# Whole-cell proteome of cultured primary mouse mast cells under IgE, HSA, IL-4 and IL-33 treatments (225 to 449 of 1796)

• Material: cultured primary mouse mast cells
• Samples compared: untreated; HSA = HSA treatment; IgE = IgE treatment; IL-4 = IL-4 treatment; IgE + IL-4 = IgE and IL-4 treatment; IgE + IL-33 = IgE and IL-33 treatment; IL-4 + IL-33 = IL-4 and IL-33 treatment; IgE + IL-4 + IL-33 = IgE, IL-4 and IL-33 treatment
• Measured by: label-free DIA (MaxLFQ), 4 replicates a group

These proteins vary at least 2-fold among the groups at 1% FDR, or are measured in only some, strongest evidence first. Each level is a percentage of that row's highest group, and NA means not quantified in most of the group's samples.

Symbol,Description,untreated,HSA,IgE,IL-4,IgE + IL-4,IgE + IL-33,IL-4 + IL-33,IgE + IL-4 + IL-33
Scamp3,Secretory carrier-associated membrane protein 3,41,48,46,73,100,50,72,78
Ube2t,Ubiquitin-conjugating enzyme E2 T,27,25,28,60,100,66,81,70
Tph1,Tryptophan 5-hydroxylase 1,40,41,39,39,33,77,87,100
Trim47,E3 ubiquitin-protein ligase TRIM47,100,88,86,56,55,66,42,36
Crtc1,CREB-regulated transcription coactivator 1,31,40,42,82,100,28,48,39
Bbc3,Bcl-2-binding component 3,100,100,95,69,62,100,52,40
Hk2,Hexokinase-2,81,71,70,33,27,100,55,59
Adgrl1,Adhesion G protein-coupled receptor L1,48,53,47,100,95,36,74,66
Oas1a,2'-5'-oligoadenylate synthase 1A,31,33,37,65,62,48,100,84
Ncf4,Neutrophil cytosol factor 4,37,40,41,32,37,100,71,69
Sun2,SUN domain-containing protein 2,99,91,100,38,26,71,35,33
Stag1,Cohesin subunit SA-1,100,77,70,59,33,61,41,27
Rps11,Small ribosomal subunit protein uS17,29,33,33,42,35,100,90,99
Gstm1,Glutathione S-transferase Mu 1,67,67,63,27,26,100,34,48
Ero1a,ERO1-like protein alpha,32,31,37,39,42,57,68,100
Dlg2,Disks large homolog 2,78,76,98,100,95,30,53,44
Selenom,Selenoprotein M,26,43,43,75,78,69,100,85
Golm2,Protein GOLM2,36,38,42,87,100,NA,27,20
Cytip,Cytohesin-interacting protein,60,66,63,39,42,100,50,32
Tmcc3,Transmembrane and coiled-coil domain protein 3,97,100,93,65,75,55,31,35
Slc12a7,Solute carrier family 12 member 7,24,NA,NA,NA,17,100,35,35
Tp53inp2,Tumor protein p53-inducible nuclear protein 2,NA,19,19,40,36,27,86,100
Pabir2,PABIR family member 2,83,91,78,61,60,100,26,27
Shroom4,Protein Shroom4,54,50,38,98,93,59,100,88
Slc43a2,Large neutral amino acids transporter small subunit 4,NA,40,28,73,79,36,90,100
H2-K1,"H-2 class I histocompatibility antigen, K-B alpha chain",43,44,38,76,79,45,100,81
Rexo1,RNA exonuclease 1 homolog,100,87,58,57,53,54,50,23
Mtcl2,Microtubule cross-linking factor 2,100,97,79,93,100,24,NA,NA
Pdlim5,PDZ and LIM domain protein 5,39,34,33,66,48,59,92,100
Adipor1,Adiponectin receptor protein 1,38,32,27,62,70,29,92,100
Bmpr2,Bone morphogenetic protein receptor type-2,51,49,50,95,99,42,93,100
Nap1l5,Nucleosome assembly protein 1-like 5,48,53,66,100,67,24,42,42
Rab11fip4,Rab11 family-interacting protein 4,100,82,76,47,34,38,20,NA
Gnl3l,Guanine nucleotide-binding protein-like 3-like protein,100,76,73,NA,NA,67,47,24
Tmem132e,Transmembrane protein 132E,78,100,81,41,55,24,24,36
Hip1r,Huntingtin-interacting protein 1-related protein,62,59,69,35,32,100,37,37
Tmem40,Transmembrane protein 40,NA,13,8,47,24,NA,100,NA
Pxmp4,Peroxisomal membrane protein 4,100,83,79,60,37,39,28,44
Golm1,Golgi membrane protein 1,59,63,62,86,100,32,50,45
Ctsg,Cathepsin G,23,32,33,34,34,82,84,100
Tspan31,Tetraspanin-31,32,29,35,37,53,40,63,100
Havcr2,Hepatitis A virus cellular receptor 2 homolog,40,39,43,84,100,35,59,51
Fgfr1,Fibroblast growth factor receptor 1,21,30,22,44,62,33,100,86
Naaa,N-acylethanolamine-hydrolyzing acid amidase,52,60,54,91,100,31,63,67
Stat5a,Signal transducer and activator of transcription 5A,47,52,50,100,91,34,70,63
Ebag9,Receptor-binding cancer antigen expressed on SiSo cells,30,36,33,78,100,30,46,34
Slco2b1,Solute carrier organic anion transporter family member 2B1,40,58,51,NA,NA,100,32,29
Atp1b1,Sodium/potassium-transporting ATPase subunit beta-1,67,70,100,67,77,48,34,51
Frmpd1,FERM and PDZ domain-containing protein 1,63,61,49,100,96,36,70,61
Ugcg,Ceramide glucosyltransferase,38,48,39,73,82,43,100,97
Eif1a,Eukaryotic translation initiation factor 1A,24,26,26,40,33,70,87,100
Ufm1,Ubiquitin-fold modifier 1,33,39,40,65,58,61,90,100
Itpr3,"Inositol 1,4,5-trisphosphate-gated calcium channel ITPR3",53,50,57,38,34,78,93,100
Ubxn7,UBX domain-containing protein 7,62,60,68,100,92,36,68,56
Meltf,Melanotransferrin,90,82,88,47,100,NA,NA,12
Stx6,Syntaxin-6,44,46,42,91,100,43,83,69
Adcy7,Adenylate cyclase type 7,38,46,46,61,76,55,95,100
Anxa2,Annexin A2,89,83,64,53,40,100,65,44
Myo1e,Unconventional myosin-Ie,70,68,73,46,51,100,59,64
Fkbp2,Peptidyl-prolyl cis-trans isomerase FKBP2,40,39,46,81,82,49,90,100
Tuba1a,Tubulin alpha-1A chain,98,94,100,53,22,87,81,89
S100a6,Protein S100-A6,35,41,32,33,42,100,87,86
Ttc39b,Tetratricopeptide repeat protein 39B,71,75,73,37,43,100,51,60
App,Amyloid-beta precursor protein,9,NA,NA,25,NA,NA,100,15
Ncapg2,Condensin-2 complex subunit G2,100,84,59,48,27,39,19,33
Pgrmc2,Membrane-associated progesterone receptor component 2,38,39,41,100,100,37,69,52
Mbp,Myelin basic protein,34,43,40,99,100,48,75,77
Ndc80,Kinetochore protein NDC80 homolog,100,92,90,43,63,60,36,21
Acvr1,Activin receptor type-1,NA,24,NA,46,52,41,98,100
Ptgs1,Prostaglandin G/H synthase 1,26,28,26,46,54,34,56,100
Erp44,Endoplasmic reticulum resident protein 44,32,33,38,49,62,53,100,95
Sf3b4,Splicing factor 3B subunit 4,23,31,33,45,74,72,100,100
Ccsap,"Centriole, cilia and spindle-associated protein",94,94,100,74,87,55,43,29
Mcmbp,Mini-chromosome maintenance complex-binding protein,100,87,80,47,33,99,66,66
Slc4a7,Sodium bicarbonate cotransporter 3,44,44,48,64,66,62,100,96
Gba1,Lysosomal acid glucosylceramidase,31,35,37,43,54,52,67,100
Gpm6a,Neuronal membrane glycoprotein M6-a,34,40,46,50,100,30,58,97
Pdcd7,Programmed cell death protein 7,100,90,84,64,46,56,29,29
Pilrb2,Paired immunoglobulin-like type 2 receptor beta-2,38,42,33,25,35,100,57,57
Zfp280d,Suhw4 protein,100,100,83,67,59,47,17,39
Casp1,Caspase-1,15,17,13,42,20,17,100,25
Rbpj,Recombining binding protein suppressor of hairless,42,39,39,31,39,100,78,84
Pmm1,Phosphomannomutase 1,48,45,40,66,74,45,100,85
Ptpn6,Tyrosine-protein phosphatase non-receptor type 6,45,45,47,37,40,100,56,63
Tmem9,Proton-transporting V-type ATPase complex assembly regulator TMEM9,68,62,60,100,99,38,88,92
Pitpnm1,Membrane-associated phosphatidylinositol transfer protein 1,61,65,67,30,38,100,63,66
Samd14,Sterile alpha motif domain-containing protein 14,35,38,34,99,100,28,45,52
Slc30a1,Proton-coupled zinc antiporter SLC30A1,37,41,43,60,80,43,100,97
Slc23a2,Solute carrier family 23 member 2,47,50,45,72,91,36,96,100
S100a4,Protein S100-A4,56,58,35,52,49,99,100,76
Znf609,Zinc finger protein 609,53,49,50,97,100,34,72,57
Aldoc,Fructose-bisphosphate aldolase C,31,36,48,78,100,25,50,49
Il2rg,Cytokine receptor common subunit gamma,50,47,43,61,71,57,100,92
Inpp5d,"Phosphatidylinositol 3,4,5-trisphosphate 5-phosphatase 1",72,69,73,88,100,45,49,50
Calr,Calreticulin,38,37,39,67,78,43,90,100
Clcn5,H(+)/Cl(-) exchange transporter 5,39,53,60,93,94,46,88,100
Btd,Biotinidase,44,42,41,51,50,38,75,100
Sil1,Nucleotide exchange factor SIL1,34,34,36,37,36,50,79,100
Slc39a6,Zinc transporter ZIP6,52,61,59,83,100,29,55,41
Dqx1,ATP-dependent RNA helicase homolog DQX1,100,76,88,62,48,60,34,27
Tbc1d10c,Carabin,100,83,98,69,43,70,47,28
Brpf1,Peregrin,100,93,94,63,39,66,41,33
Kdm3a,Lysine-specific demethylase 3A,90,90,100,78,72,48,32,29
Myl6b,Myosin light chain 6B,34,38,47,100,87,53,86,69
Igf1r,Insulin-like growth factor 1 receptor,99,90,97,84,100,36,51,44
Atp13a3,Polyamine-transporting ATPase 13A3,37,47,41,55,63,65,99,100
Mthfsd,Methenyltetrahydrofolate synthase domain-containing protein,33,45,46,77,100,37,63,62
Ctse,Cathepsin E,27,35,43,67,91,42,97,100
Myo1g,Unconventional myosin-Ig,70,68,68,39,36,100,57,60
Furin,Furin,46,46,40,76,86,44,97,100
Rab13,Ras-related protein Rab-13,53,62,58,67,100,33,44,53
Mis12,Protein MIS12 homolog,100,75,76,58,40,53,49,24
Ankrd12,Ankyrin repeat domain 12,53,71,71,79,100,56,43,30
Fam219b,Protein FAM219B,53,70,44,69,100,26,55,54
Pik3r1,Phosphatidylinositol 3-kinase regulatory subunit alpha,49,44,45,86,81,51,100,86
Map1a,Microtubule-associated protein 1A,71,75,73,93,100,38,47,40
Ccdc71l,Coiled-coil domain-containing 71-like,100,80,85,53,33,87,61,55
Spin1,Spindlin-1,100,88,84,55,45,57,47,36
Relb,Transcription factor RelB,33,32,40,58,100,93,57,50
Vamp5,Vesicle-associated membrane protein 5,68,77,63,92,100,37,55,33
Igf2,Insulin-like growth factor 2,50,41,31,32,100,17,29,18
Prorsd1,Prolyl-tRNA synthetase associated domain-containing protein 1,31,38,40,71,67,55,100,80
Ddx51,ATP-dependent RNA helicase DDX51,84,100,53,21,32,44,29,28
Pebp1,Phosphatidylethanolamine-binding protein 1,36,42,43,83,100,41,75,69
Cadm1,Cell adhesion molecule 1,54,58,72,80,100,31,35,34
Crocc,Rootletin,100,88,99,88,63,67,48,33
Sorbs2,Sorbin and SH3 domain-containing protein 2,100,71,62,63,48,NA,29,27
Lasp1,LIM and SH3 domain protein 1,34,35,41,56,51,99,100,97
Cish,Cytokine-inducible SH2-containing protein,33,48,46,NA,NA,48,73,100
Taf5,Transcription initiation factor TFIID subunit 5,100,90,88,43,30,52,26,27
Gna15,Guanine nucleotide-binding protein subunit alpha-15,28,34,24,60,53,31,100,90
Brms1,Breast cancer metastasis-suppressor 1 homolog,100,76,52,35,NA,22,30,35
Msl3,MSL complex subunit 3,100,75,74,69,50,62,44,26
Icam1,Intercellular adhesion molecule 1,46,47,65,82,100,31,47,46
Rxrb,Retinoic acid receptor RXR-beta,88,86,100,35,NA,60,40,25
Haghl,Hydroxyacylglutathione hydrolase-like protein,100,42,32,35,NA,23,24,22
Klk8,Kallikrein-8,31,41,41,73,100,29,61,96
Mcpt8,Mast cell protease 8,33,37,30,34,28,53,100,42
Dmd,Dystrophin,78,67,100,75,77,34,32,15
Snap47,Synaptosomal-associated protein 47,46,44,41,72,78,44,83,100
Prkcq,Protein kinase C theta type,47,48,61,81,100,39,56,70
Tcp11l2,T-complex protein 11-like protein 2,73,63,100,75,64,51,28,23
Setdb1,Histone-lysine N-methyltransferase SETDB1,97,100,82,80,52,67,52,37
Lactb2,Endoribonuclease LACTB2,42,38,38,52,52,59,92,100
Tnfaip8l2,Tumor necrosis factor alpha-induced protein 8-like protein 2,100,77,71,58,37,53,23,32
Lonp1,"Lon protease homolog, mitochondrial",46,38,44,100,76,53,96,100
Prkg1,cGMP-dependent protein kinase 1,44,45,39,35,28,100,55,52
Q8C708,Transmembrane protein C16orf54 homolog,47,52,44,83,100,49,100,75
Cd84,SLAM family member 5,45,48,45,95,95,43,100,70
Tmem50a,Transmembrane protein 50A,43,43,43,63,76,35,90,100
Haus5,HAUS augmin-like complex subunit 5,100,84,85,55,33,97,77,60
Ceacam1,Cell adhesion molecule CEACAM1,45,53,45,92,100,34,57,38
Smarcal1,SWI/SNF-related matrix-associated actin-dependent regulator of chromatin subfamily A-like protein 1,100,79,82,61,60,60,45,39
Stat5b,Signal transducer and activator of transcription 5B,54,59,59,95,100,42,82,85
Lat2,Linker for activation of T-cells family member 2,28,46,46,89,100,30,41,33
Racgap1,Rac GTPase-activating protein 1,100,98,84,44,40,69,51,35
Toe1,Target of EGR1 protein 1,77,77,83,48,35,100,63,65
Evi2b,Protein EVI2B,41,48,50,86,100,39,50,40
Bzw2,eIF5-mimic protein 1,54,50,47,92,88,38,85,100
Znf143,Zinc finger protein 143,58,NA,70,100,95,27,53,17
Zfhx3,Zinc finger homeobox protein 3,100,86,64,48,42,71,35,30
Cx3cr1,CX3C chemokine receptor 1,42,42,37,84,100,NA,40,48
Ncam1,Neural cell adhesion molecule 1,64,73,85,65,100,32,38,56
Rfc3,Replication factor C subunit 3,100,85,79,34,41,65,36,46
P2rx1,P2X purinoceptor 1,49,55,51,69,100,36,72,78
Stx7,Syntaxin-7,45,49,49,86,100,59,76,68
Sympk,Symplekin,100,78,82,45,29,84,60,64
Bet1l,BET1-like protein,45,51,48,82,100,38,62,59
Serpina3n,Serine protease inhibitor A3N,46,59,87,35,50,96,73,100
Dgat1,Diacylglycerol O-acyltransferase 1,32,30,44,58,59,76,84,100
Rpl38,Large ribosomal subunit protein eL38,32,36,40,43,32,83,100,90
Nagpa,N-acetylglucosamine-1-phosphodiester alpha-N-acetylglucosaminidase,51,53,50,88,100,42,77,67
Serpinb9,Leukocyte elastase inhibitor,21,21,18,23,30,55,48,100
Cbx4,E3 SUMO-protein ligase CBX4,100,87,86,63,46,59,45,31
Vegfc,Vascular endothelial growth factor C,41,42,40,60,61,90,100,90
Homer2,Homer protein homolog 2,47,56,64,79,100,30,69,70
Rnf187,E3 ubiquitin-protein ligase RNF187,36,49,55,83,99,62,100,86
Phf12,PHD finger protein 12,100,81,54,30,23,55,35,39
Pwwp2a,PWWP domain-containing protein 2A,92,94,89,100,87,46,61,37
Card11,Caspase recruitment domain-containing protein 11,75,64,70,51,41,100,57,48
Lrrc57,Leucine-rich repeat-containing protein 57,46,46,56,74,100,66,68,89
Lrpap1,Alpha-2-macroglobulin receptor-associated protein,42,49,46,96,79,53,100,90
Imp3,U3 small nucleolar ribonucleoprotein protein IMP3,100,82,70,72,64,44,45,31
Ston2,Stonin-2,67,70,68,85,100,40,55,61
Fanci,Fanconi anemia group I protein homolog,37,50,49,65,100,29,63,53
Gask1b,Golgi-associated kinase 1B,99,92,100,58,57,74,34,53
Sh3bgrl3,SH3 domain-binding glutamic acid-rich-like protein 3,27,34,35,67,62,81,86,100
Top2a,DNA topoisomerase 2-alpha,100,85,75,43,39,58,48,34
Marcks,Myristoylated alanine-rich C-kinase substrate,NA,NA,NA,NA,NA,15,100,65
Zc3h3,Zinc finger CCCH domain-containing protein 3,82,79,100,55,48,51,45,26
Eif1ax,"Eukaryotic translation initiation factor 1A, X-chromosomal",26,32,33,59,47,65,100,87
Gzmb,"Granzyme B(G,H)",42,51,55,79,100,58,97,94
Tnks1bp1,182 kDa tankyrase-1-binding protein,69,79,88,92,100,57,46,33
Eif5a,Eukaryotic translation initiation factor 5A-1,38,39,43,69,62,60,100,96
Nsmce3,Non-structural maintenance of chromosomes element 3 homolog,100,96,98,65,53,61,42,37
Slc38a1,Sodium-coupled neutral amino acid symporter 1,40,50,49,65,100,45,82,100
Med17,Mediator of RNA polymerase II transcription subunit 17,87,85,80,71,30,100,81,53
Scarb1,Scavenger receptor class B member 1,46,56,53,74,100,23,53,40
Atad2,ATPase family AAA domain-containing protein 2,100,77,65,55,42,71,55,39
Cntrob,Centrobin,98,90,100,83,71,61,51,37
Mapkbp1,Mitogen-activated protein kinase-binding protein 1,96,64,64,100,96,32,34,26
Shisa2,Protein shisa-2 homolog,81,64,76,100,96,35,62,49
Epb41l1,Band 4.1-like protein 1,65,78,87,75,100,49,42,58
Cd68,Macrosialin,49,52,40,32,50,100,56,37
Gyg1,Glycogenin-1,53,49,51,92,100,53,81,97
Pik3cd,"Phosphatidylinositol 4,5-bisphosphate 3-kinase catalytic subunit delta isoform",55,53,56,93,95,47,99,100
Mcm7,DNA replication licensing factor MCM7,100,94,93,45,37,91,69,73
Itga2b,Integrin alpha-IIb,37,38,40,68,70,46,80,100
Pbxip1,Pre-B-cell leukemia transcription factor-interacting protein 1,49,52,59,89,100,45,72,69
R3hdm4,R3H domain-containing protein 4,67,57,68,100,98,40,68,60
Fuca1,Tissue alpha-L-fucosidase,96,100,91,35,43,68,29,28
Ncoa4,Nuclear receptor coactivator 4,54,51,42,76,50,51,100,88
Gvin1,Interferon-induced very large GTPase 1,53,54,48,26,24,100,36,39
Elovl1,Very long chain fatty acid elongase 1,39,38,30,22,23,45,60,100
Nfkbib,NF-kappa-B inhibitor beta,91,86,89,95,100,48,52,52
Pds5b,Sister chromatid cohesion protein PDS5 homolog B,100,91,85,65,53,60,41,41
Cop1,E3 ubiquitin-protein ligase COP1,100,84,75,59,33,81,54,62
Brd1,Bromodomain-containing protein 1,100,80,79,61,36,67,51,40
M6pr,Cation-dependent mannose-6-phosphate receptor,55,58,61,75,100,42,56,51
Snx3,Sorting nexin-3,35,42,46,65,67,65,100,83
Sirpa,Tyrosine-protein phosphatase non-receptor type substrate 1,49,52,66,79,100,32,42,37
Slx4ip,Protein SLX4IP,100,100,72,55,58,29,41,35
Txndc15,Thioredoxin domain-containing protein 15,51,54,52,77,100,45,77,63
Q91WE4,UPF0729 protein C18orf32 homolog,NA,NA,NA,71,100,33,33,31
Kif20b,Kinesin-like protein KIF20B,100,83,79,47,40,52,46,29